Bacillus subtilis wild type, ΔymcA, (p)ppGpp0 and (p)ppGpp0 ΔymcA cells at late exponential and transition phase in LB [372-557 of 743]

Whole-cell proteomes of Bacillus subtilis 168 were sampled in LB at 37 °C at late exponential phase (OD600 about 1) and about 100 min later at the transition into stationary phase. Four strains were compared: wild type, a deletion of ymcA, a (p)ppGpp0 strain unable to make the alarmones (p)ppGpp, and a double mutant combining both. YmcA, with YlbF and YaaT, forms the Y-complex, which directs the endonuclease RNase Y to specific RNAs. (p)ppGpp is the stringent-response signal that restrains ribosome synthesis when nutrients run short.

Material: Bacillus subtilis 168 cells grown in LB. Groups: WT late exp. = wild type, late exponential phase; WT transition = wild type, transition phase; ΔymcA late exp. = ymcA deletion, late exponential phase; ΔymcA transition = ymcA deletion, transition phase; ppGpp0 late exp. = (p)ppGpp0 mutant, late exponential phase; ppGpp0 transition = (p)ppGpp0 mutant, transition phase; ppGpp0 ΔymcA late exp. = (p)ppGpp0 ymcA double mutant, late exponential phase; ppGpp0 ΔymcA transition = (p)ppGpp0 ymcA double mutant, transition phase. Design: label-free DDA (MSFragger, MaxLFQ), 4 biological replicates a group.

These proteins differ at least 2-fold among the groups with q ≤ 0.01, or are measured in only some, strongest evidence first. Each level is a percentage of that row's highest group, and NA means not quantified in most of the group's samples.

gene_name	name	WT late exp.	WT transition	ΔymcA late exp.	ΔymcA transition	ppGpp0 late exp.	ppGpp0 transition	ppGpp0 ΔymcA late exp.	ppGpp0 ΔymcA transition
ytkL	UPF0173 metal-dependent hydrolase YtkL	50	39	57	54	74	100	59	79
comEB	ComE operon protein 2	39	NA	99	87	38	NA	100	94
lytF	Peptidoglycan endopeptidase LytF	100	80	31	52	37	NA	NA	NA
pyrK	Dihydroorotate dehydrogenase B (NAD(+)), electron transfer subunit	87	43	68	48	100	74	69	57
rluB	Ribosomal large subunit pseudouridine synthase B	59	35	71	46	57	47	100	68
cssR	Transcriptional regulatory protein CssR	33	NA	53	88	32	76	49	100
pyrC	Dihydroorotase	71	41	77	61	100	84	93	85
ykuP	Probable flavodoxin 2	NA	100	NA	NA	14	NA	NA	NA
rplP	Large ribosomal subunit protein uL16	100	43	77	55	97	72	100	75
lysA	Diaminopimelate decarboxylase	100	88	66	62	44	51	43	34
cgoX	Coproporphyrinogen III oxidase	41	100	42	35	46	39	56	48
ohrR	Organic hydroperoxide resistance transcriptional regulator	40	39	63	77	56	67	87	100
mreBH	Cell shape-determining protein MreBH	35	NA	58	89	61	71	100	80
hrcA	Heat-inducible transcription repressor HrcA	18	NA	42	30	NA	68	NA	100
cspD	Cold shock protein CspD	33	100	65	86	41	57	45	64
fhuC	Iron(3+)-hydroxamate import ATP-binding protein FhuC	50	67	83	100	57	40	80	89
ltaS1	Lipoteichoic acid synthase 1	75	NA	100	37	62	NA	100	68
ychF	Ribosome-binding ATPase YchF	67	41	100	67	70	51	92	71
sodA	Superoxide dismutase [Mn]	37	52	34	63	43	100	29	47
guaC	GMP reductase	42	56	49	69	93	70	100	98
ytxK	Uncharacterized protein YtxK	61	40	78	71	78	73	100	88
upp	Uracil phosphoribosyltransferase	88	64	49	56	97	100	57	50
clpE	ATP-dependent Clp protease ATP-binding subunit ClpE	30	75	54	79	44	100	35	91
secA	Protein translocase subunit SecA	47	49	65	100	48	76	62	85
msrB	Peptide methionine sulfoxide reductase MsrB	46	75	64	100	41	49	58	62
ygxA	Uncharacterized protein YgxA	51	100	46	70	67	91	36	46
glmS	Glutamine--fructose-6-phosphate aminotransferase [isomerizing]	48	32	58	57	91	100	55	79
tagD	Glycerol-3-phosphate cytidylyltransferase	61	54	89	48	59	43	100	68
yvbT	Uncharacterized protein YvbT	NA	NA	80	75	33	NA	96	100
yusV	Probable siderophore transport system ATP-binding protein YusV	100	80	49	44	83	39	52	25
dapH	2,3,4,5-tetrahydropyridine-2,6-dicarboxylate N-acetyltransferase	67	49	100	89	69	61	92	84
msrA	Peptide methionine sulfoxide reductase MsrA	43	77	57	100	38	57	60	61
yfiY	Probable siderophore-binding lipoprotein YfiY	78	100	49	62	57	57	44	50
adeC	Adenine deaminase	100	76	75	68	43	43	45	36
ypiB	UPF0302 protein YpiB	32	100	59	77	55	66	NA	85
argC	N-acetyl-gamma-glutamyl-phosphate reductase	16	100	26	NA	NA	NA	NA	NA
yvbJ	Uncharacterized membrane protein YvbJ	100	92	57	48	66	55	49	42
infC	Translation initiation factor IF-3	100	49	56	36	84	65	70	50
rpmB	Large ribosomal subunit protein bL28	100	51	68	39	71	52	70	54
wapA	tRNA nuclease WapA	60	66	60	86	100	74	32	83
aroB	3-dehydroquinate synthase	92	100	53	54	58	51	36	34
dapX	Probable N-acetyl-LL-diaminopimelate aminotransferase	76	100	83	67	53	43	56	56
sftA	DNA translocase SftA	60	42	81	55	66	73	100	87
pdhB	Pyruvate dehydrogenase E1 component subunit beta	60	35	100	49	66	37	82	74
trmR	tRNA 5-hydroxyuridine methyltransferase	57	36	81	75	56	50	100	89
glcD	Glycolate oxidase subunit GlcD	92	92	44	50	100	79	52	39
asd	Aspartate-semialdehyde dehydrogenase	86	100	61	75	53	53	50	48
xylA	Xylose isomerase	85	63	44	46	100	80	42	44
ywlG	UPF0340 protein YwlG	78	100	40	59	43	39	32	NA
fliT	Flagellar protein FliT	79	100	NA	30	NA	NA	NA	NA
metI	Cystathionine gamma-synthase/O-acetylhomoserine (thiol)-lyase	40	100	NA	NA	NA	16	NA	NA
coaX	Type III pantothenate kinase	49	NA	79	35	88	54	100	73
yugH	Putative aminotransferase YugH	85	100	43	37	65	56	44	35
mreC	Cell shape-determining protein MreC	71	40	99	60	59	46	100	96
lutP	L-lactate permease	33	100	NA	27	NA	19	NA	NA
yxeB	Iron(3+)-hydroxamate-binding protein YxeB	45	100	48	87	56	64	67	77
moaB	Molybdenum cofactor biosynthesis protein B	65	60	49	60	93	100	55	48
bacG	NADPH-dependent reductase BacG	36	100	NA	29	NA	NA	NA	NA
murC	UDP-N-acetylmuramate--L-alanine ligase	70	48	92	59	74	60	100	84
murB	UDP-N-acetylenolpyruvoylglucosamine reductase	73	47	71	53	100	76	84	76
yhcW	Putative phosphatase YhcW	50	68	48	45	67	100	39	36
resE	Sensor histidine kinase ResE	35	100	34	45	35	NA	36	NA
qoxA	Quinol oxidase subunit 2	54	100	57	51	50	41	46	48
dck	Deoxyadenosine/deoxycytidine kinase	48	37	78	74	63	63	95	100
rplW	Large ribosomal subunit protein uL23	100	40	81	52	83	65	88	74
yojF	Uncharacterized protein YojF	34	32	86	68	NA	NA	100	88
yfhC	Putative NAD(P)H nitroreductase YfhC	88	100	50	52	67	58	62	50
rpmI	Large ribosomal subunit protein bL35	100	40	82	66	95	71	97	69
tpiA	Triosephosphate isomerase	52	47	63	91	68	100	57	73
msmX	Oligosaccharides import ATP-binding protein MsmX	29	51	34	56	44	100	18	42
cobB	NAD-dependent protein deacetylase	34	48	36	100	NA	NA	30	48
yqaP	Uncharacterized protein YqaP	63	100	40	69	52	62	43	55
ytfP	Uncharacterized protein YtfP	40	NA	100	86	43	NA	78	99
treP	PTS system trehalose-specific EIIBC component	84	39	100	50	79	42	71	71
pyrF	Orotidine 5'-phosphate decarboxylase	82	48	82	63	100	79	66	65
brxA	Bacilliredoxin BrxA	100	77	67	38	48	NA	63	50
rpoE	DNA-directed RNA polymerase subunit delta	42	41	100	61	60	37	75	82
yetN	Uncharacterized protein YetN	32	NA	95	45	NA	NA	100	91
fadH	Probable 2,4-dienoyl-CoA reductase [(2E)-enoyl-CoA-producing]	21	100	NA	66	NA	NA	NA	86
yjcP	Uncharacterized protein YjcP	25	100	NA	NA	NA	NA	NA	NA
yrbF	Sec translocon accessory complex subunit YrbF	60	87	51	71	76	100	44	48
ptsI	Phosphoenolpyruvate-protein phosphotransferase	63	36	100	45	66	35	81	65
eno	Enolase	47	31	100	63	48	35	74	70
yydB	Uncharacterized metallophosphoesterase-like protein YydB	71	100	54	65	59	63	41	62
mccB	Cystathionine gamma-lyase	35	53	88	71	38	47	100	84
yqkF	Uncharacterized oxidoreductase YqkF	51	100	42	60	54	85	46	40
pgk	Phosphoglycerate kinase	53	49	60	100	60	87	63	84
yceH	Uncharacterized protein YceH	99	99	100	70	76	47	88	76
rpsM	Small ribosomal subunit protein uS13	100	45	72	50	81	67	82	69
purU	Formyltetrahydrofolate deformylase	71	55	100	72	51	37	61	58
ispF	2-C-methyl-D-erythritol 2,4-cyclodiphosphate synthase	52	44	43	44	56	100	46	51
rplF	Large ribosomal subunit protein uL6	100	49	72	54	84	70	80	64
acoL	Dihydrolipoyl dehydrogenase	NA	78	NA	100	NA	14	NA	NA
trxB	Thioredoxin reductase	56	50	82	97	77	82	81	100
lytE	Probable peptidoglycan endopeptidase LytE	33	50	64	100	42	44	50	57
tagV	Polyisoprenyl-teichoic acid--peptidoglycan teichoic acid transferase TagV	79	57	100	81	67	45	93	86
bacD	Alanine--anticapsin ligase	62	100	NA	NA	28	NA	NA	NA
ywpF	Uncharacterized protein YwpF	93	69	79	51	100	58	73	47
rpmGA	Large ribosomal subunit protein bL33A	100	43	60	41	71	54	64	45
ygaF	Peroxiredoxin Bcp	80	100	47	71	60	64	47	45
ahpF	NADH dehydrogenase	40	100	48	44	44	54	41	66
lytC	N-acetylmuramoyl-L-alanine amidase LytC	57	100	38	NA	25	NA	NA	NA
rpsC	Small ribosomal subunit protein uS3	100	46	85	51	96	76	93	73
ymxG	Uncharacterized zinc protease YmxG	66	47	58	46	100	81	59	53
rplN	Large ribosomal subunit protein uL14	100	46	74	46	93	63	75	61
ykaA	UPF0111 protein YkaA	67	50	96	81	68	59	100	87
gamA	Glucosamine-6-phosphate deaminase 2	72	100	31	NA	51	60	NA	NA
yjcF	Uncharacterized N-acetyltransferase YjcF	63	100	NA	37	47	48	NA	NA
srfAC	Surfactin synthase subunit 3	53	100	51	56	69	44	39	55
metE	5-methyltetrahydropteroyltriglutamate--homocysteine methyltransferase	20	100	NA	NA	NA	NA	NA	NA
leuS	Leucine--tRNA ligase	68	52	92	69	66	49	100	81
rplK	Large ribosomal subunit protein uL11	80	45	85	67	70	61	100	88
yerC	Uncharacterized protein YerC	33	100	34	36	31	35	NA	NA
trmB	tRNA (guanine-N(7)-)-methyltransferase	70	44	90	63	72	56	100	85
mfd	Transcription-repair-coupling factor	42	55	55	88	46	100	43	96
gudB	Cryptic catabolic NAD-specific glutamate dehydrogenase GudB	72	100	61	70	69	63	46	58
trpC	Indole-3-glycerol phosphate synthase	23	NA	NA	100	NA	NA	NA	NA
rplE	Large ribosomal subunit protein uL5	100	47	83	57	96	77	92	78
recJ	Single-stranded-DNA-specific exonuclease RecJ	37	NA	100	73	NA	NA	68	83
rpsL	Small ribosomal subunit protein uS12	100	49	69	43	73	65	78	57
ispH	4-hydroxy-3-methylbut-2-enyl diphosphate reductase	56	51	87	82	57	48	100	83
hemC	Porphobilinogen deaminase	67	100	95	82	44	52	81	81
pabA	Aminodeoxychorismate/anthranilate synthase component 2	35	NA	54	100	36	39	42	49
yheG	Uncharacterized protein YheG	31	NA	63	85	NA	60	77	100
rpsD	Small ribosomal subunit protein uS4	100	45	74	47	92	72	93	73
cah	Cephalosporin-C deacetylase	85	100	41	51	36	43	NA	NA
exoA	Exodeoxyribonuclease	37	NA	51	35	100	68	72	58
cutI	Copper-binding protein CutI	73	100	53	41	61	48	50	34
rplU	Large ribosomal subunit protein bL21	100	46	82	54	92	76	89	77
yfiT	Putative metal-dependent hydrolase YfiT	75	100	40	72	53	70	NA	45
yitK	Nucleotide-binding protein BSU11020	76	100	46	66	50	56	49	45
yukB	ESX secretion system protein YukB	30	NA	76	NA	97	100	NA	NA
ywiB	Uncharacterized beta-barrel protein YwiB	73	34	100	82	85	68	93	94
yjgC	Probable oxidoreductase YjgC	NA	29	NA	27	NA	100	NA	37
rpmD	Large ribosomal subunit protein uL30	100	47	71	54	85	64	75	70
yjcM	Uncharacterized protein YjcM	100	50	30	NA	42	NA	34	NA
rplB	Large ribosomal subunit protein uL2	100	47	79	47	85	60	96	71
rpsS	Small ribosomal subunit protein uS19	100	49	62	53	78	70	76	56
mntR	HTH-type transcriptional regulator MntR	63	47	84	80	75	72	100	90
mnmE	tRNA modification GTPase MnmE	47	43	100	65	56	NA	96	81
iolD	3D-(3,5/4)-trihydroxycyclohexane-1,2-dione hydrolase	31	100	24	NA	34	NA	NA	NA
tal	Transaldolase	69	100	49	89	63	82	49	63
ptsA	Phosphotransferase enzyme IIA component PtsA	36	50	NA	50	46	100	36	44
dinB	Protein DinB	42	62	41	87	NA	100	49	51
ynzC	UPF0291 protein YnzC	88	42	78	53	85	59	100	72
cspR	Putative tRNA (cytidine(34)-2'-O)-methyltransferase	59	45	78	62	69	62	100	87
amhX	Amidohydrolase AmhX	26	100	NA	NA	NA	NA	NA	NA
purF	Amidophosphoribosyltransferase	37	NA	NA	61	100	97	NA	52
rplD	Large ribosomal subunit protein uL4	100	45	89	57	86	71	91	87
yclJ	Uncharacterized transcriptional regulatory protein YclJ	47	100	83	NA	33	NA	63	NA
htpG	Chaperone protein HtpG	50	85	77	87	50	55	60	100
iolI	Inosose isomerase	24	100	31	NA	28	25	NA	NA
rplM	Large ribosomal subunit protein uL13	100	48	78	51	88	68	95	72
phoR	Alkaline phosphatase synthesis sensor protein PhoR	32	100	30	92	NA	86	NA	NA
yodC	Putative NAD(P)H nitroreductase YodC	73	100	49	59	56	60	54	49
sul	Dihydropteroate synthase	50	NA	92	48	52	NA	100	99
ylaL	Uncharacterized protein YlaL	53	49	48	70	77	100	44	71
fliG	Flagellar motor switch protein FliG	60	100	47	49	42	NA	32	NA
yurQ	Uncharacterized protein YurQ	100	49	74	56	81	60	75	60
melA	Alpha-galactosidase	NA	80	NA	100	NA	30	NA	NA
floT	Flotillin-like protein FloT	15	100	NA	NA	NA	NA	NA	NA
hutU	Urocanate hydratase	33	100	70	50	54	40	72	54
queF	NADPH-dependent 7-cyano-7-deazaguanine reductase	100	35	76	54	99	69	64	45
hmoA	Heme-degrading monooxygenase HmoA	58	100	44	46	65	71	61	57
rplC	Large ribosomal subunit protein uL3	100	50	78	57	94	81	94	74
rplS	Large ribosomal subunit protein bL19	100	49	96	55	87	52	80	77
rpsI	Small ribosomal subunit protein uS9	100	49	84	56	78	62	93	75
spo0F	Sporulation initiation phosphotransferase F	31	100	31	41	28	NA	NA	NA
ndoAI	Antitoxin EndoAI	73	48	54	42	100	89	65	45
galE	UDP-glucose 4-epimerase	84	100	64	60	65	78	48	49
yaaT	Stage 0 sporulation protein YaaT	68	58	100	46	78	72	96	82
mecA	Adapter protein MecA 1	22	NA	100	NA	NA	NA	81	61
rpsK	Small ribosomal subunit protein uS11	100	50	72	50	79	67	82	61
acpA	Acyl carrier protein	48	81	97	100	51	50	46	74
yusI	Uncharacterized protein YusI	67	71	46	61	84	100	59	61
menD	2-succinyl-5-enolpyruvyl-6-hydroxy-3-cyclohexene-1-carboxylate synthase	44	56	63	81	45	67	69	100
srfAB	Surfactin synthase subunit 2	52	100	55	67	72	63	43	56
yacL	Uncharacterized PIN and TRAM-domain containing protein YacL	43	57	64	60	45	85	53	100
yqiG	Probable NADH-dependent flavin oxidoreductase YqiG	55	47	67	72	93	92	100	80
fliM	Flagellar motor switch protein FliM	51	100	NA	36	NA	NA	NA	NA
pyrE	Orotate phosphoribosyltransferase	78	45	64	59	100	87	71	70
yjhA	Uncharacterized lipoprotein YjhA	40	NA	37	NA	100	79	NA	NA
lexA	LexA repressor	73	100	51	56	55	38	53	NA
yokE	SPbeta prophage-derived uncharacterized protein YokE	100	74	42	NA	69	63	NA	NA
yutK	Uncharacterized transporter YutK	35	NA	100	NA	33	NA	49	59
ydaF	Putative ribosomal N-acetyltransferase YdaF	36	70	NA	NA	NA	100	NA	NA